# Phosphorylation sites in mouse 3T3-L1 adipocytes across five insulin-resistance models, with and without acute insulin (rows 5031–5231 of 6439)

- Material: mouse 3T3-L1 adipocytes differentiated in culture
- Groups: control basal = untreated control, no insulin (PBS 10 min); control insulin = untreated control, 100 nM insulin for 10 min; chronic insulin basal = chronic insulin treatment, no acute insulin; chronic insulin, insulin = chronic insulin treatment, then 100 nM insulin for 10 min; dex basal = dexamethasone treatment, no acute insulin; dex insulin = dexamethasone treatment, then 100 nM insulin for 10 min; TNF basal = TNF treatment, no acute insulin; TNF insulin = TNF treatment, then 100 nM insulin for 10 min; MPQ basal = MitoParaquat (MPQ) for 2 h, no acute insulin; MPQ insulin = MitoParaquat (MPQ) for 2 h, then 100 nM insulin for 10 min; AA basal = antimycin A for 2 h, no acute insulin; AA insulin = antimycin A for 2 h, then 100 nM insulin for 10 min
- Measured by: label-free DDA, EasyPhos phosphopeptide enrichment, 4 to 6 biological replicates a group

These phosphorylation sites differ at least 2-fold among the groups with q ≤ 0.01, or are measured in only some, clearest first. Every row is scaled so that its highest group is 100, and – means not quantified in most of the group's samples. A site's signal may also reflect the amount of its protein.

gene,residue,protein_id,control basal,control insulin,chronic insulin basal,"chronic insulin, insulin",dex basal,dex insulin,TNF basal,TNF insulin,MPQ basal,MPQ insulin,AA basal,AA insulin
Tppp,S31,Q7TQD2,54,91,35,53,56,63,29,46,60,100,42,73
Atp2a2,S663,O55143,100,84,43,38,56,57,63,68,83,73,85,90
Inf2,T1203,Q0GNC1,56,61,75,72,100,88,73,77,61,50,52,47
Zeb2,S705,Q9R0G7,55,48,51,69,25,25,87,65,59,63,100,46
Szrd1,S107,Q6NXN1,47,40,82,100,50,45,60,53,48,54,58,56
Jag1,S1210,Q9QXX0,68,49,51,42,39,30,39,39,72,65,100,81
Hivep2,S2415,Q3UHF7,96,95,88,90,51,26,100,90,98,77,44,63
Farp1,S892,F8VPU2,97,95,65,56,47,47,73,100,84,73,82,92
Cobll1,S546,Q3UMF0,60,52,77,81,100,83,51,44,58,54,57,56
Syap1,T282,Q9D5V6,41,83,76,–,–,75,–,–,37,100,–,81
Mrc2,Y1451,Q64449,–,100,–,30,–,–,–,36,–,69,–,–
Mindy4,S143,Q3UQI9,87,100,100,94,92,76,65,94,70,74,47,60
Map2,S1783,P20357,78,61,73,92,84,55,57,47,100,80,98,73
Tns1,S156,E9Q0S6,66,48,32,40,100,94,36,39,66,52,68,59
Chd2,S1806,E9PZM4,100,65,70,24,66,79,55,77,67,31,63,70
Matr3,S208,Q8K310,86,83,49,46,51,51,78,100,63,75,52,57
Cast,S223,P51125,–,58,–,–,–,28,92,100,21,77,–,29
Pde4d,S141,Q01063,63,54,99,100,38,50,93,84,59,67,64,–
Add3,S681,Q9QYB5,100,90,92,59,39,35,68,85,75,77,95,87
Arid2,S631,E9Q7E2,100,100,52,37,73,87,45,63,79,98,82,93
Cad,S1859,B2RQC6,100,94,43,47,75,84,71,87,97,85,84,87
Ube4b,S31,Q9ES00,30,100,–,45,51,95,–,80,–,66,–,98
Pi4ka,S263,E9Q3L2,65,100,31,–,56,83,38,55,53,79,79,95
Gigyf2,S1272,Q6Y7W8,80,57,89,96,76,39,100,63,57,66,92,27
Irak2,S168,Q8CFA1,27,100,–,–,–,46,–,56,–,68,–,41
Irs2,S66,P81122,88,98,48,46,67,72,66,67,99,90,94,100
Pak4,S104,Q8BTW9,81,74,68,48,29,25,90,100,70,59,68,75
Nop56,S513,Q9D6Z1,87,70,55,45,100,85,64,61,77,61,69,68
Champ1,S603,Q8K327,64,66,47,60,41,58,87,100,54,58,39,36
Mfap1a/Mfap1b,S94,C0HKD8,67,68,42,44,42,52,73,90,62,100,58,58
Snrk,S351,Q8VDU5,72,73,72,60,100,89,42,48,69,62,68,72
Nedd4,S309,P46935,94,100,62,50,78,77,84,98,73,64,86,99
Myo9b,S1175,Q9QY06,100,81,64,43,60,50,89,86,89,63,68,69
Vapb,S159,Q9QY76,–,63,39,66,39,88,27,53,42,100,37,67
Usp9x,S1600,P70398,100,82,80,76,48,38,74,82,91,68,82,85
Zfhx3,T1598,Q61329,100,90,38,51,69,58,60,77,100,98,76,95
Iqsec1,S415,Q8R0S2,89,100,46,46,56,68,52,64,79,79,76,81
Ppp2r5a,S49,Q6PD03,–,–,44,–,–,–,–,–,39,–,99,100
Mast2,S1275,Q60592,47,–,41,–,100,–,53,–,66,–,44,28
Snx17,S421,Q8BVL3,63,100,50,53,38,58,35,83,62,79,40,84
Clmn,S419,Q8C5W0,91,99,67,49,95,99,71,71,93,100,68,72
Znf467,T76,Q8JZL0,99,56,95,52,–,–,85,38,100,63,100,81
Bod1l,S2686 and/or S2689,E9Q6J5,32,31,76,74,62,67,100,87,59,53,31,35
Proser3,S591,Q7TSA6,–,42,78,77,38,–,100,74,74,61,67,48
Bcas3,S900,Q8CCN5,–,100,–,–,–,71,24,84,33,63,–,63
Pip5k1c,S554,O70161,69,75,49,100,56,76,54,83,52,72,59,100
Man2a1,S80,P27046,38,46,–,–,–,–,76,100,39,40,28,–
Kif13b,S1390,A0A286YCV9,100,69,61,65,62,66,58,47,91,66,73,64
MGI:2152337,S31,Q3U6N9,45,68,52,100,30,33,65,59,62,63,28,43
Sec31a,S801,Q3UPL0,75,100,38,43,49,82,50,78,49,74,49,74
Irs2,S635,P81122,–,82,–,54,36,100,–,85,49,100,–,74
Mrtfa,S492,Q8K4J6,45,70,72,100,73,87,60,84,56,90,53,71
Dbt,S220,P53395,40,69,55,40,100,88,71,64,49,31,39,52
Snrk,S518,Q8VDU5,48,–,54,–,100,55,33,25,43,26,41,38
Sorbs3,S412,Q9R1Z8,64,75,67,72,48,75,100,93,59,72,62,63
Ttc7b,S678,E9Q6P5,96,100,57,47,60,79,64,78,94,90,89,95
Znrd2,S110,P56873,65,29,33,43,100,48,70,25,71,33,80,31
Ralgapa2,S818,A3KGS3,80,79,60,24,78,69,35,63,100,67,69,59
Eepd1,S110,Q3TGW2,100,94,46,48,43,36,32,31,84,70,72,55
Dtx2,Y224,Q8R3P2,83,97,63,34,29,45,36,40,57,72,79,100
Eepd1,S106,Q3TGW2,100,77,48,42,52,44,39,41,82,77,67,60
Ahctf1,S1218,Q8CJF7,50,100,30,39,49,98,66,55,51,70,55,86
Mrps28,S72,Q9CY16,48,47,63,64,100,83,59,51,45,50,50,44
Mier1,S482,Q5UAK0,42,77,51,67,68,93,50,100,42,88,52,70
Irs2,S976,P81122,–,97,49,100,49,29,–,33,17,85,–,89
Trpm7,T1466,Q923J1,100,–,–,–,–,–,–,24,92,–,53,–
Mideas,S692,E9Q2I4,62,100,93,55,29,54,26,63,32,82,34,55
Gpatch8,S1179,A2A6A1,58,55,45,47,100,84,66,52,60,58,60,59
Arhgef40,T1490,Q3UPH7,95,74,64,75,–,–,100,99,91,70,39,32
Golim4,S540,Q8BXA1,58,49,64,71,57,52,100,80,64,66,74,63
Foxk1,S199 and/or S209,P42128,49,58,52,53,49,52,100,89,51,50,44,47
Llgl1,S986,Q80Y17,100,73,70,69,45,37,61,63,98,78,88,69
Peak1,S825,Q69Z38,–,59,92,–,100,–,72,58,42,24,8,–
Pphln1,S215,Q8K2H1,62,41,100,66,56,37,60,47,61,50,64,42
Prp4k,S240 and/or S242,Q61136,100,86,58,46,71,54,58,51,79,65,78,88
Bcar1,S143,Q61140,–,96,–,84,–,–,–,100,–,84,–,43
Agfg2,S162,Q80WC7,–,100,–,–,–,86,–,–,–,78,–,68
Wnk1,S2007,P83741,77,59,79,100,50,50,92,72,73,66,69,48
Myo18a,S1994 and/or S1998,Q9JMH9,84,71,82,76,56,49,99,100,79,69,76,61
Ulk1,S637,O70405,69,71,44,59,71,63,48,54,57,53,100,91
Ptch1,S1183,Q61115,66,70,99,100,33,32,44,56,54,75,55,49
R3hdm1,S381,E9Q9Q2,65,65,62,80,100,99,54,60,56,56,48,51
Klf16,T72 and/or S81,P58334,43,–,–,55,41,75,–,73,–,100,30,67
Ifngr1,S370,P15261,60,73,73,93,100,83,66,71,66,68,50,32
Ercc4,S363,Q9QZD4,100,83,53,39,45,52,57,68,81,75,89,82
Dffa,S28,O54786,–,–,–,–,57,70,57,36,–,35,100,95
Plec,S4393,Q9QXS1,58,78,51,64,55,72,43,100,53,70,50,70
Dock7,S905,Q8R1A4,79,26,90,61,28,47,41,38,46,36,58,100
Larp1,S751,Q6ZQ58,72,92,91,100,89,85,79,79,65,72,43,43
Tns1,S1547,E9Q0S6,49,100,35,63,63,59,26,32,47,69,37,56
Scaf1,S491 and/or S493,Q5U4C3,91,77,85,58,100,57,52,37,88,86,75,88
Afdn,S1172,Q9QZQ1,43,41,57,65,68,100,43,45,35,43,32,30
Atp2b1,S1155 and/or T1165,G5E829,100,71,47,43,61,62,98,89,86,74,79,70
Coasy,S177,Q9DBL7,100,90,60,49,64,62,38,53,77,73,72,80
Clip1,S146,Q922J3,55,36,47,43,66,49,100,70,88,53,67,48
Prp4k,S278,Q61136,100,78,55,45,67,52,62,53,77,68,72,86
Nf1,S2545,Q04690,100,89,59,61,50,49,57,74,61,55,50,58
Prrc2b,S226,Q7TPM1,47,52,68,75,48,51,81,100,47,71,55,28
Wdr7,S1152,Q920I9,–,–,–,–,32,–,–,–,–,–,95,100
Pbrm1,S948,Q8BSQ9,–,100,–,–,–,60,–,35,–,62,–,66
Ppargc1b,S154,Q8VHJ7,56,63,52,80,94,100,37,39,64,67,49,29
Tacc2,S354,Q9JJG0,–,–,96,95,100,83,29,–,47,–,72,49
Araf,S157,P04627,80,36,32,–,88,100,37,28,88,51,88,95
Atf7ip,S511,Q7TT18,37,34,29,–,52,35,100,71,58,36,33,31
Mtdh,S491,Q80WJ7,–,86,–,–,–,100,–,–,–,95,–,28
Arhgap17,S171,Q3UIA2,–,33,–,–,100,54,–,31,–,28,–,–
Selenbp1/Selenbp2,S111,P17563,100,93,89,73,44,–,47,62,80,93,–,97
Ppp1r9b,T207,Q6R891,–,–,–,–,–,–,–,34,–,100,–,68
Fasn,S2190,P19096,100,86,62,70,55,58,38,41,80,69,82,82
Rps3a,S263,P97351,64,69,78,65,65,54,89,100,54,39,47,40
Eps15l1,S229,Q60902,55,93,71,70,83,100,56,67,53,71,47,57
Pphln1,S147,Q8K2H1,68,48,89,91,100,78,78,63,76,69,76,63
Slc4a4,S1029,O88343,79,69,100,95,40,38,63,73,65,66,70,66
Atxn2l,S562,Q7TQH0,63,58,86,100,60,52,80,67,62,64,63,47
Tmem115,S320,Q9WUH1,88,87,57,52,41,46,81,100,78,67,69,73
Hmga1,S36,P17095,34,57,28,32,73,91,100,81,38,72,50,84
Lyst,S1503 and/or S1504,P97412,100,86,84,61,61,51,49,66,99,68,92,87
Helz,S1788,Q6DFV5,97,75,21,42,–,40,85,90,84,–,88,100
Srrm1,T834,Q52KI8,74,63,57,40,100,80,46,36,82,68,88,93
Prp4k,Y849,Q61136,100,82,52,49,57,53,46,45,81,70,68,69
Bclaf1,S177,Q8K019,64,48,61,66,100,85,88,74,76,73,79,72
Gtf2f1,T437,Q3THK3,46,35,69,51,100,28,66,46,61,35,55,31
Carmil1,S1103,Q6EDY6,46,88,45,44,56,100,59,82,37,62,–,59
Gsk3a,S41,Q2NL51,58,100,65,68,52,57,–,29,52,47,28,48
Basp1,S217,Q91XV3,40,44,41,63,56,29,72,100,62,77,92,89
Tmpo,S422,Q61033,41,53,54,72,52,58,90,100,39,34,37,41
Cacna1a,S2273,P97445,66,65,41,32,68,57,100,81,74,80,73,78
Mtmr2,S6,Q9Z2D1,79,64,37,39,55,56,52,38,80,58,100,98
Ldlrap1,S198,Q8C142,77,100,44,46,53,58,52,71,78,90,69,90
Pml,T527,Q60953,30,29,75,57,72,72,100,80,67,59,44,49
Stat3,T716,P42227,21,59,22,21,11,–,62,100,13,–,19,81
Rreb1,S1309,Q3UH06,81,73,31,–,100,70,54,32,99,91,94,63
Plcb1,S1199,Q9Z1B3,41,43,40,40,43,46,31,32,40,42,83,100
Tmem160,S48,Q9D938,92,79,42,48,53,56,45,59,96,81,91,100
Cct5,S485,P80316,91,77,65,53,39,65,47,49,100,72,73,72
Eva1b,T86,Q8K2Y3,60,44,55,62,63,58,100,84,79,63,81,63
Erbin,S869,Q80TH2,51,49,49,51,100,95,75,68,55,56,49,47
Pdxdc1,S748,Q99K01,33,76,42,–,52,62,82,100,33,59,39,68
Golgb1,S548,E9PVZ8,59,46,54,70,100,85,89,90,60,63,84,82
Arel1,S339,Q8CHG5,100,27,–,–,–,–,68,–,–,–,42,27
Srsf11,S237,E9Q6E5,–,67,33,11,42,–,20,53,29,100,39,–
Mib2,S251,Q8R516,91,97,65,40,96,89,68,63,100,85,83,95
Map3k1,S999,P53349,100,84,98,81,33,27,89,81,91,68,80,76
Itgb1bp1,S41,O35671,67,75,65,62,66,74,48,68,57,70,93,100
Synm,S1043,Q70IV5,36,36,40,41,–,–,–,100,47,52,44,47
Palm,S365,Q9Z0P4,67,55,100,100,64,48,71,59,69,67,87,66
Nampt,S398,Q99KQ4,41,–,45,–,100,97,–,30,42,38,80,30
Bclaf1,S656,Q8K019,65,48,66,66,100,88,84,71,75,69,76,66
Tmem94,S454,Q7TSH8,100,93,41,32,54,50,26,58,73,89,88,88
Lyst,S866,P97412,94,100,54,42,40,32,49,62,82,68,74,87
Tacc2,S139,Q9JJG0,62,–,–,100,89,–,28,–,73,–,–,63
Apba1,Y268,B2RUJ5,76,66,76,33,52,36,100,88,72,44,68,48
Rb1cc1,S646,Q9ESK9,70,70,51,39,38,38,46,61,60,58,83,100
Irf2bp1,S186,Q8R3Y8,70,76,72,74,93,100,60,56,59,56,46,51
Spag7,S114,Q7TNE3,64,48,100,97,48,43,76,65,67,67,74,63
Leo1,S171,Q5XJE5,48,37,46,36,100,73,83,47,54,45,76,63
Slc4a7,T276,Q8BTY2,81,43,46,40,73,56,74,48,72,50,100,86
Gpatch8,S648,A2A6A1,35,–,–,–,55,100,–,–,–,–,11,–
Hnrnpab,S260,Q99020,43,87,26,35,64,95,62,80,41,100,33,58
Gpd1,S283,P13707,100,90,93,72,39,39,50,61,80,75,100,87
Ociad1,S122,Q9CRD0,41,48,16,31,100,67,27,13,45,51,–,18
Mavs,S172,Q8VCF0,–,–,–,–,89,–,–,–,–,43,97,100
Trappc14,S517,Q3UTZ3,55,77,51,36,71,100,31,58,42,62,38,72
Trip10,T302,Q8CJ53,38,32,37,46,100,92,62,58,47,36,–,63
Phldb2,S536,Q8K1N2,60,100,–,71,–,35,85,84,53,73,46,66
Fhl3,T193,Q9R059,89,82,70,96,28,43,92,71,95,100,97,70
Srrm2,S435,Q8BTI8,71,63,62,32,100,90,35,27,64,62,76,71
Snapin,T14,Q9Z266,60,46,100,74,52,30,74,49,69,45,63,60
Cables1,S203,Q9ESJ1,–,71,–,–,–,100,–,36,–,80,–,53
Ccz1,S264,Q8C1Y8,100,88,46,43,64,56,59,69,78,71,76,75
Carhsp1,S18,Q9CR86,32,11,32,8,45,23,–,–,–,51,100,–
Atn1,S118,O35126,45,27,79,100,46,43,65,79,66,57,48,68
Eif4b,S498,Q8BGD9,38,30,100,97,86,55,54,49,53,65,89,64
Micall2,S821 and/or T831 and/or S832,Q3TN34,82,48,70,53,70,46,100,89,74,46,60,47
Tmcc3,S242,Q8R310,94,28,64,40,76,52,–,53,100,72,53,–
Plin4,S25,O88492,50,66,57,65,58,46,41,46,51,84,100,81
Srrm1,S448,Q52KI8,74,59,56,41,100,81,49,29,82,71,79,98
Map7d1,T99,A2AJI0,86,63,44,30,85,54,100,72,88,57,63,90
Pi4ka,S260,E9Q3L2,64,97,33,31,62,73,41,59,51,77,75,100
Mycbp2,S3002,Q7TPH6,100,99,50,70,34,32,59,86,80,77,67,89
Slc12a7,T973,Q9WVL3,90,100,79,68,47,57,54,78,76,84,62,72
Wdr55,S13,Q9CX97,44,48,81,–,67,85,100,87,47,33,37,44
Ptpn14,S594,Q62130,98,78,45,36,60,57,75,66,87,62,100,86
Tns2,T103,Q8CGB6,64,43,–,–,94,100,27,–,28,31,43,42
Pcm1,S870,Q9R0L6,56,47,91,79,73,65,89,70,67,54,100,57
Sh3bp4,S245,Q921I6,91,77,45,44,43,37,35,36,100,70,63,81
Stx16,S34,Q8BVI5,–,–,–,73,63,26,–,100,–,–,57,–
Tecpr1,S418,Q80VP0,100,74,69,50,53,62,33,45,73,63,99,84
Mrgbp,S195,Q9DAT2,50,59,58,100,62,66,66,82,50,84,52,51
Tmcc1,S388,Q69ZZ6,53,63,83,92,81,100,60,68,54,70,45,–
Nufip2,S215,Q5F2E7,47,44,86,100,59,48,69,69,55,50,55,52
Map7d1,S95,A2AJI0,90,63,44,30,88,52,100,73,87,57,67,87
Lima1,S371,Q9ERG0,–,–,28,–,–,–,100,–,–,–,–,–
Zdhhc5,S296,Q8VDZ4,100,90,74,72,52,62,42,48,77,87,85,84
Ibtk,S1005,Q6ZPR6,–,69,–,100,–,34,–,60,–,74,–,26
Lrrfip2,S111,Q91WK0,53,48,76,100,51,43,80,75,66,65,63,59
Srsf2,S212,Q62093,49,36,40,49,90,83,100,73,59,65,80,68
Ahnak,S2840,E9Q616,43,56,40,45,49,28,76,70,50,79,77,100
Arpp19,S62,P56212,63,48,88,100,69,62,66,55,71,71,57,49
Txlna,S515 and/or S522,Q6PAM1,76,89,100,99,42,52,46,50,77,73,75,72
Rfx1,S175,P48377,–,79,–,–,–,100,–,38,–,72,–,39